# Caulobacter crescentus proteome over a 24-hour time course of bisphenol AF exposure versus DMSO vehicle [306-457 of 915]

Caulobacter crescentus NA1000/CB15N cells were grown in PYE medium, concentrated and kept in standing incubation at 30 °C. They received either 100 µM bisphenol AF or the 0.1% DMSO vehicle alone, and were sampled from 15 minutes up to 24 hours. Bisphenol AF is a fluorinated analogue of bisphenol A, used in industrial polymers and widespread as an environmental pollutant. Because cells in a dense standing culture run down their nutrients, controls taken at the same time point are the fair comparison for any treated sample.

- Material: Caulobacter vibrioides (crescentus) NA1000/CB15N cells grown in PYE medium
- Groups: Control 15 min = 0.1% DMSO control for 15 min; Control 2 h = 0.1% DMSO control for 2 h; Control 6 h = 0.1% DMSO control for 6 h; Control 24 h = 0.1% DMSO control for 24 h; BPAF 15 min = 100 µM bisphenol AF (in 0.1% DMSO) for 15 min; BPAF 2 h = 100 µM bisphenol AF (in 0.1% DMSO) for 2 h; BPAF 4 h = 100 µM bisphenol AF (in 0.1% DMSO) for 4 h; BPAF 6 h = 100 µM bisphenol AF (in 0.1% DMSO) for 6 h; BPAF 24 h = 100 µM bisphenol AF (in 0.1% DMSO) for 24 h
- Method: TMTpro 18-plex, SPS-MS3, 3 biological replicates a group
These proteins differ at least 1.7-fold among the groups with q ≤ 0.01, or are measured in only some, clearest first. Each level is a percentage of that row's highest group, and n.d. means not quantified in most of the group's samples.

| symbol | name | Control 15 min | Control 2 h | Control 6 h | Control 24 h | BPAF 15 min | BPAF 2 h | BPAF 4 h | BPAF 6 h | BPAF 24 h |
| --- | --- | --- | --- | --- | --- | --- | --- | --- | --- | --- |
| CCNA_03242 | Succinic semialdehyde dehydrogenase | 46 | 45 | 61 | 100 | 52 | 49 | 49 | 49 | 84 |
| CCNA_02752 | histidine kinase | 42 | 45 | 59 | 100 | 44 | 46 | 47 | 51 | 97 |
| CCNA_03243 | NADP+-dependent gamma-glutamyl-gamma-aminobutyraldehyde dehydrogenase | 34 | 38 | 66 | 100 | 41 | 39 | 41 | 40 | 87 |
| CCNA_00249 | SCO1/SenC family protein | 92 | 91 | 100 | 63 | 95 | 49 | 42 | 40 | 42 |
| CCNA_03287 | PadR-family transcriptional regulator | 38 | 40 | 45 | 75 | 41 | 46 | 46 | 49 | 100 |
| CCNA_00729 | Uncharacterized protein | 96 | 100 | 98 | 45 | 94 | 88 | 85 | 86 | 69 |
| CCNA_00391 | Secreted protein | 43 | 54 | 66 | 100 | 40 | 32 | 38 | 34 | 62 |
| CCNA_02438 | Quinone oxidoreductase | 44 | 45 | 43 | 37 | 57 | 86 | 90 | 88 | 100 |
| CCNA_00236 | Uncharacterized protein | 98 | 100 | 89 | 48 | 90 | 96 | 95 | 94 | 65 |
| CCNA_02448 | DUF2170 domain-containing protein | 45 | 45 | 59 | 100 | 53 | 50 | 49 | 49 | 74 |
| ctrA | Cell cycle transcriptional regulator CtrA | 96 | 96 | 77 | 40 | 90 | 96 | 99 | 100 | 87 |
| secF | Protein-export membrane protein SecF | 34 | 44 | 76 | 93 | 44 | 45 | 43 | 41 | 100 |
| CCNA_03407 | Sodium export permease protein | 47 | 46 | 57 | 100 | 52 | 48 | 49 | 51 | 83 |
| glnK | Nitrogen regulatory protein P-II | 39 | 44 | 57 | 67 | 46 | 47 | 49 | 54 | 100 |
| CCNA_03371 | Bacterioferritin | 100 | 83 | 81 | 35 | 56 | 35 | 37 | 39 | 36 |
| CCNA_03686 | Alpha2 macroglobulin domain-containing extracellular protein | 47 | 50 | 62 | 100 | 46 | 48 | 47 | 47 | 55 |
| CCNA_03426 | MarR family repressor protein | 90 | 63 | 60 | 28 | 100 | 96 | 87 | 84 | 78 |
| CCNA_01271 | MarR-family transcriptional regulator | 100 | 90 | 87 | 38 | 97 | 100 | 95 | 94 | 53 |
| CCNA_01052 | SapC family protein | 41 | 42 | 29 | 100 | 53 | 48 | 54 | 55 | 87 |
| rsaFb | Type I secretion outer membrane protein rsaFb | 79 | 100 | 66 | 26 | 52 | 57 | 54 | 55 | 32 |
| cysI | Sulfite reductase, beta subunit | 99 | 85 | 70 | 47 | 100 | 91 | 90 | 88 | 51 |
| CCNA_01500 | DUF3089 domain-containing protein | 97 | 95 | 85 | 99 | 100 | 75 | 56 | 52 | 46 |
| CCNA_01149 | TonB-dependent outer membrane receptor | 92 | 98 | 79 | 54 | 90 | 93 | 97 | 100 | 38 |
| CCNA_02257 | FliN family protein | 94 | 80 | 76 | 39 | 97 | 100 | 95 | 95 | 75 |
| putA | Bifunctional protein PutA | 47 | 58 | 75 | 100 | 48 | 49 | 52 | 53 | 86 |
| CCNA_03246 | DUF2332 domain-containing protein | 100 | 89 | 77 | 41 | 86 | 92 | 86 | 85 | 63 |
| CCNA_02715 | histidine kinase | 45 | 45 | 56 | 97 | 50 | 47 | 49 | 48 | 100 |
| CCNA_03663 | NADP-dependent malic enzyme | 47 | 55 | 75 | 100 | 51 | 49 | 50 | 51 | 72 |
| CCNA_02378 | SIMPL family protein | 40 | 45 | 80 | 100 | 51 | 45 | 45 | 44 | 51 |
| CCNA_01703 | IolE-related protein | 12 | 8 | 19 | 100 | 10 | 7 | 13 | 9 | 19 |
| CCNA_02661 | M16 family peptidase | 44 | 48 | 56 | 100 | 46 | 47 | 48 | 48 | 93 |
| CCNA_02349 | Nucleoside phosphorylase | 96 | 97 | 100 | 66 | 87 | 79 | 77 | 78 | 38 |
| CCNA_02338 | DUF2987 domain-containing protein | 93 | 78 | 100 | 54 | 94 | 87 | 73 | 71 | 36 |
| CCNA_01479 | Tetratricopeptide repeat family protein | 98 | 98 | 100 | 87 | 92 | 82 | 79 | 75 | 43 |
| CCNA_03013 | Thioredoxin reductase | 100 | 97 | 88 | 50 | 100 | 98 | 99 | 99 | 68 |
| fliP | Flagellar biosynthetic protein FliP | 41 | 34 | 53 | 35 | 93 | 83 | 87 | 98 | 100 |
| CCNA_01856 | Ferrichrome-iron receptor | 84 | 87 | 83 | 43 | 96 | 98 | 95 | 100 | 69 |
| CCNA_01194 | TonB-dependent receptor SucA | 100 | 99 | 77 | 50 | 80 | 95 | 96 | 93 | 35 |
| CCNA_02242 | PHB granule-associated protein, phasin2 | 100 | 99 | 73 | 44 | 84 | 97 | 99 | 93 | 60 |
| CCNA_02345 | Uncharacterized protein | 99 | 92 | 89 | 83 | 100 | 67 | 47 | 40 | 39 |
| potA | Spermidine/putrescine import ATP-binding protein PotA | 49 | 49 | 58 | 100 | 52 | 52 | 52 | 52 | 74 |
| CCNA_03189 | Glutathione-dependent formaldehyde-activating enzyme | 39 | 42 | 67 | 100 | 42 | 47 | 48 | 47 | 75 |
| dksA | RNA polymerase-binding transcription factor DksA | 34 | 35 | 62 | 100 | 34 | 29 | 31 | 30 | 72 |
| nuoK | NADH-quinone oxidoreductase subunit K | 31 | 36 | 46 | 47 | 83 | 96 | 93 | 100 | 69 |
| ldpB | M23 family peptidoglycan-specific endopeptidase LdpB | 91 | 68 | 86 | 29 | 100 | 37 | 39 | 44 | 39 |
| CCNA_00248 | histidine kinase | 46 | 49 | 58 | 100 | 46 | 48 | 51 | 48 | 88 |
| CCNA_02516 | Glutathione S-transferase | 35 | 33 | 46 | 100 | 36 | 34 | 36 | 34 | 65 |
| CCNA_03082 | Uncharacterized protein | 47 | 59 | 100 | 78 | 44 | 41 | 45 | 45 | 48 |
| CCNA_02637 | histidine kinase | 42 | 48 | 57 | 90 | 47 | 46 | 49 | 52 | 100 |
| CCNA_01076 | Beta/gamma crystallin family protein | 58 | 57 | 66 | 100 | 49 | 51 | 51 | 49 | 54 |
| hemN | Coproporphyrinogen-III oxidase | 93 | 82 | 81 | 48 | 100 | 98 | 97 | 96 | 84 |
| glnA3 | Glutamine synthetase | 48 | 48 | 58 | 100 | 48 | 49 | 49 | 50 | 66 |
| bioB | Biotin synthase | 96 | 100 | 82 | 50 | 88 | 85 | 82 | 80 | 60 |
| CCNA_00759 | TonB-dependent receptor | 6 | 6 | 8 | 100 | 7 | 11 | 11 | 11 | 22 |
| CCNA_01238 | EF-hand domain protein | 49 | 49 | 44 | 58 | 54 | 53 | 53 | 55 | 100 |
| lovK | Photosensory histidine protein kinase LovK | 49 | 53 | 64 | 100 | 48 | 49 | 50 | 48 | 64 |
| dnaJ | Chaperone protein DnaJ | 93 | 87 | 61 | 43 | 89 | 100 | 99 | 98 | 62 |
| CCNA_01236 | General stress protein GsiB | 26 | 40 | 35 | 96 | 29 | 33 | 42 | 42 | 100 |
| CCNA_02783 | Two-component response regulator | 55 | 54 | 56 | 100 | 51 | 52 | 53 | 54 | 41 |
| CCNA_00732 | GumN superfamily protein | 78 | 79 | 82 | 100 | 79 | 66 | 53 | 46 | 63 |
| CCNA_02473 | Cobalt-zinc-cadmium resistance protein czcA | 52 | 66 | 82 | 100 | 51 | 52 | 52 | 50 | 61 |
| CCNA_03241 | Glutamate-1-semialdehyde 2,1-aminomutase | 49 | 47 | 61 | 100 | 49 | 46 | 46 | 46 | 76 |
| CCNA_02966 | Non-specific DNA-binding protein Dps/iron-binding ferritin-like antioxidant protein/ferroxidase | 100 | 92 | 91 | 49 | 48 | 63 | 66 | 70 | 44 |
| CCNA_03065 | Cytochrome c family protein | 34 | 41 | 53 | 100 | 42 | 36 | 34 | 31 | 54 |
| hfaB | Holdfast attachment protein hfaB | 87 | 90 | 100 | 55 | 77 | 41 | 38 | 45 | 46 |
| CCNA_02213 | Old yellow enzyme (OYE)-family NADH:flavin oxidoreductase | 100 | 82 | 60 | 45 | 94 | 91 | 87 | 83 | 54 |
| CCNA_03081 | Lysozyme inhibitor LprI-like N-terminal domain-containing protein | 47 | 83 | 100 | 52 | 45 | 34 | 32 | 33 | 26 |
| CCNA_02936 | Glutathione S-transferase | 52 | 52 | 57 | 100 | 54 | 56 | 56 | 56 | 100 |
| fliJ | Flagellar FliJ protein | 82 | 82 | 64 | 30 | 78 | 94 | 100 | 94 | 52 |
| CCNA_00658 | 5-methylcytosine-specific restriction enzyme MRR | 43 | 45 | 67 | 100 | 45 | 46 | 48 | 46 | 89 |
| CCNA_01638 | Beta-lactamase family protein | 73 | 93 | 100 | 39 | 66 | 40 | 40 | 50 | 51 |
| CCNA_03244 | GntR-family transcriptional regulator | 51 | 48 | 60 | 100 | 50 | 52 | 53 | 52 | 79 |
| CCNA_02935 | Methyl-accepting chemotaxis protein | 99 | 97 | 97 | 50 | 92 | 100 | 96 | 95 | 60 |
| CCNA_01204 | dTDP-glucose 4,6-dehydratase | 40 | 41 | 59 | 100 | 43 | 42 | 43 | 42 | 70 |
| CCNA_00782 | Aminobenzoyl-glutamate transport protein | 45 | 47 | 60 | 71 | 49 | 50 | 51 | 55 | 100 |
| CCNA_03618 | SCO1/SenC family protein | 71 | 67 | 68 | 100 | 69 | 54 | 50 | 44 | 70 |
| CCNA_03178 | MerR-family transcriptional regulator | 87 | 80 | 77 | 32 | 100 | 87 | 95 | 90 | 68 |
| CCNA_00201 | Outer membrane protein | 51 | 48 | 57 | 100 | 54 | 50 | 50 | 50 | 93 |
| flgD | Basal-body rod modification protein FlgD | 100 | 92 | 93 | 46 | 99 | 95 | 87 | 92 | 70 |
| CCNA_01176 | DUF2849 domain-containing protein | 91 | 77 | 66 | 44 | 100 | 92 | 81 | 83 | 45 |
| CCNA_03485 | Protein QmcA | 44 | 41 | 47 | 100 | 45 | 48 | 49 | 48 | 74 |
| CCNA_01038 | Glyoxalase family protein | 47 | 48 | 47 | 100 | 36 | 45 | 47 | 46 | 77 |
| CCNA_02235 | SGNH hydrolase family protein | 93 | 100 | 88 | 41 | 68 | 68 | 68 | 66 | 30 |
| CCNA_02359 | JmjC domain-containing protein | 68 | 83 | 100 | 46 | 69 | 68 | 67 | 74 | 64 |
| CCNA_02093 | DUF885 domain-containing protein | 89 | 91 | 98 | 100 | 79 | 77 | 76 | 74 | 52 |
| CCNA_00470 | O-antigen polymerase | 99 | 94 | 65 | 31 | 52 | 83 | 96 | 100 | 41 |
| gcvH | Glycine cleavage system H protein | 39 | 35 | 28 | 63 | 70 | 65 | 56 | 59 | 100 |
| CCNA_00612 | L-asparaginase | 35 | 44 | 84 | 100 | 37 | 36 | 39 | 36 | 66 |
| flbD | AAA-family response regulator flbD | 91 | 83 | 83 | 40 | 90 | 97 | 97 | 100 | 68 |
| CCNA_02915 | TldD/PmbA family protein | 48 | 47 | 48 | 83 | 47 | 46 | 46 | 46 | 100 |
| CCNA_00901 | Alpha/beta hydrolase family protein | 54 | 75 | 92 | 100 | 48 | 43 | 43 | 48 | 77 |
| CCNA_00025 | Major facilitator superfamily transporter | 59 | 63 | 76 | 100 | 57 | 57 | 60 | 60 | 49 |
| CCNA_00444 | Chemotaxis protein methyltransferase | 95 | 91 | 68 | 46 | 91 | 100 | 100 | 97 | 69 |
| CCNA_01012 | N-formimino-L-glutamate deiminase | 97 | 84 | 59 | 52 | 100 | 96 | 88 | 87 | 50 |
| CCNA_03974 | Uncharacterized protein | 75 | 93 | 100 | 42 | 85 | 85 | 84 | 87 | 75 |
| rutA | Pyrimidine monooxygenase RutA | 52 | 47 | 53 | 100 | 52 | 50 | 50 | 51 | 91 |
| CCNA_00439 | Methyl-accepting chemotaxis protein | 93 | 100 | 88 | 50 | 84 | 93 | 94 | 94 | 56 |
| CCNA_02471 | Cobalt-zinc-cadmium resistance protein czcC | 48 | 64 | 76 | 100 | 47 | 48 | 48 | 49 | 68 |
| hfsD | Polysaccharide secretin protein hfsD | 72 | 69 | 91 | 100 | 77 | 51 | 46 | 44 | 57 |
| CCNA_02408 | DUF2336 domain-containing protein | 91 | 87 | 85 | 50 | 93 | 97 | 97 | 100 | 86 |
| CCNA_02253 | Hybrid CAP effector domain/patatin phospholipase protein | 49 | 50 | 57 | 95 | 53 | 55 | 53 | 55 | 100 |
| CCNA_03798 | tRNA 2-methylthioadenosine synthase-like protein | 96 | 89 | 77 | 52 | 90 | 100 | 97 | 94 | 65 |
| CCNA_01031 | Transporter, major facilitator superfamily | 50 | 50 | 64 | 100 | 49 | 55 | 53 | 48 | 38 |
| CCNA_02067 | Conserved membrane spanning protein | 59 | 62 | 82 | 100 | 55 | 62 | 60 | 60 | 50 |
| cleE | Two-component receiver protein CleE | 100 | 92 | 57 | 37 | 82 | 87 | 86 | 84 | 59 |
| CCNA_03494 | Patatin-like phospholipase | 52 | 59 | 76 | 100 | 36 | 35 | 35 | 32 | 49 |
| hutI | Imidazolonepropionase | 100 | 88 | 71 | 58 | 95 | 92 | 94 | 94 | 47 |
| CCNA_02313 | Alpha/beta hydrolase family protein | 51 | 68 | 100 | 67 | 52 | 38 | 36 | 46 | 77 |
| CCNA_02563 | Acyl-CoA dehydrogenase | 52 | 55 | 58 | 94 | 56 | 59 | 61 | 64 | 100 |
| CCNA_03433 | Cytoplasmic protein | 47 | 51 | 63 | 100 | 50 | 52 | 47 | 51 | 98 |
| ccrMIM | DNA methyltransferase CcrM | 96 | 81 | 76 | 46 | 94 | 100 | 96 | 99 | 64 |
| CCNA_03227 | TonB-dependent receptor | 66 | 74 | 86 | 100 | 80 | 75 | 77 | 80 | 40 |
| CCNA_02688 | Chitooligosaccharide deacetylase | 100 | 94 | 59 | 48 | 98 | 100 | 94 | 91 | 51 |
| exbD | TonB accessory protein exbD | 75 | 86 | 89 | 100 | 67 | 55 | 52 | 49 | 50 |
| CCNA_00573 | TonB-dependent receptor | 53 | 53 | 56 | 100 | 52 | 54 | 53 | 55 | 61 |
| CCNA_02364 | Methyl-accepting chemotaxis protein | 86 | 72 | 63 | 46 | 92 | 100 | 94 | 93 | 64 |
| CCNA_00037 | Esterase lipase family protein | 48 | 49 | 61 | 100 | 51 | 49 | 48 | 48 | 57 |
| CCNA_03396 | PDZ domain trypsin-like serine protease | 49 | 49 | 51 | 76 | 57 | 53 | 52 | 54 | 100 |
| CCNA_03771 | Dehydrogenase with MaoC-like domain/dehydrogenase with MaoC-like domain | 71 | 73 | 61 | 40 | 100 | 100 | 95 | 94 | 68 |
| CCNA_00570 | GntR-family transcriptional regulator | 42 | 36 | 33 | 100 | 44 | 47 | 49 | 49 | 73 |
| cspD | Cold shock protein cspD | 45 | 47 | 51 | 100 | 45 | 46 | 45 | 46 | 46 |
| CCNA_03403 | Small coiled-coil domain protein | 51 | 51 | 59 | 100 | 51 | 52 | 49 | 49 | 89 |
| CCNA_03617 | Copper(I)-binding protein | 54 | 49 | 47 | 70 | 55 | 58 | 57 | 55 | 100 |
| CCNA_01154 | Uncharacterized protein | 89 | 79 | 67 | 49 | 92 | 100 | 96 | 92 | 52 |
| CCNA_02733 | Glutaminyl-peptide cyclotransferase | 100 | 87 | 80 | 52 | 97 | 90 | 89 | 86 | 50 |
| CCNA_02472 | Cobalt-zinc-cadmium resistance protein czcB | 53 | 70 | 71 | 100 | 49 | 52 | 54 | 51 | 63 |
| CCNA_00888 | MCP-signal associated domain protein | 55 | 87 | 100 | 32 | 53 | 55 | 61 | 68 | 84 |
| CCNA_01499 | Acetyl-CoA acetyltransferase | 46 | 52 | 49 | 100 | 39 | 53 | 55 | 54 | 87 |
| CCNA_00623 | histidine kinase | 53 | 49 | 60 | 100 | 54 | 56 | 59 | 57 | 94 |
| CCNA_02443 | Carboxymethylenebutenolidase | 56 | 58 | 64 | 100 | 59 | 56 | 56 | 55 | 81 |
| CCNA_03059 | Conserved hypothetical membrane protein | 52 | 55 | 64 | 100 | 57 | 57 | 59 | 59 | 98 |
| flgE | Flagellar hook protein FlgE | 100 | 88 | 76 | 48 | 90 | 89 | 90 | 89 | 75 |
| CCNA_02914 | Zinc metalloprotease | 55 | 56 | 50 | 83 | 52 | 51 | 51 | 51 | 100 |
| CCNA_02105 | Uncharacterized protein | 43 | 49 | 70 | 100 | 49 | 46 | 49 | 46 | 100 |
| CCNA_03804 | DUF2218 domain-containing protein | 95 | 81 | 76 | 41 | 85 | 100 | 89 | 94 | 60 |
| CCNA_01906 | Allophanate hydrolase | 49 | 48 | 61 | 86 | 52 | 53 | 52 | 55 | 100 |
| CCNA_00403 | Short chain dehydrogenase | 56 | 58 | 57 | 100 | 48 | 54 | 55 | 54 | 63 |
| CCNA_00169 | Lipoprotein | 11 | 9 | 14 | 100 | 11 | 12 | 14 | 13 | 17 |
| CCNA_00135 | Trypsin-like peptidase | 73 | 100 | 86 | 69 | 73 | 52 | 40 | 39 | 91 |
| CCNA_03831 | Major facilitator superfamily transporter | 71 | 70 | 57 | 43 | 58 | 75 | 77 | 87 | 100 |
| flaF | Flagellar biosynthesis regulatory protein flaF | 91 | 96 | 100 | 47 | 95 | 98 | 93 | 96 | 72 |
| atpB | ATP synthase subunit a | 42 | 46 | 98 | 100 | 50 | 56 | 57 | 58 | 79 |
| sdpB | Soluble lytic murein transglycosylase SdpB | 100 | 57 | 36 | 30 | 65 | 19 | 23 | 30 | 33 |
| cydA | Cytochrome bd-type quinol oxidase, subunit 1 cydA | 36 | 31 | 46 | 100 | 38 | 40 | 37 | 35 | 62 |
| CCNA_00921 | Zinc metalloprotease | 100 | 100 | 91 | 71 | 83 | 69 | 63 | 60 | 50 |
| pleD | Response regulator PleD | 96 | 99 | 100 | 48 | 92 | 92 | 91 | 91 | 71 |
| lipA | Lipoyl synthase | 97 | 96 | 88 | 55 | 97 | 100 | 99 | 100 | 73 |
| CCNA_03204 | Alanine racemase | 55 | 61 | 75 | 100 | 56 | 54 | 56 | 55 | 66 |
| CCNA_02590 | Aldo-keto reductase family protein | 51 | 49 | 54 | 94 | 56 | 54 | 53 | 52 | 100 |
| CCNA_01259 | Class II aldolase and Adducin protein | 51 | 53 | 60 | 81 | 52 | 53 | 57 | 56 | 100 |
| CCNA_01058 | Helix-turn-helix transcriptional regulator | 100 | 79 | 59 | 51 | 89 | 95 | 95 | 100 | 72 |
| CCNA_02137 | Endoglucanase H | 94 | 95 | 98 | 78 | 100 | 86 | 76 | 69 | 53 |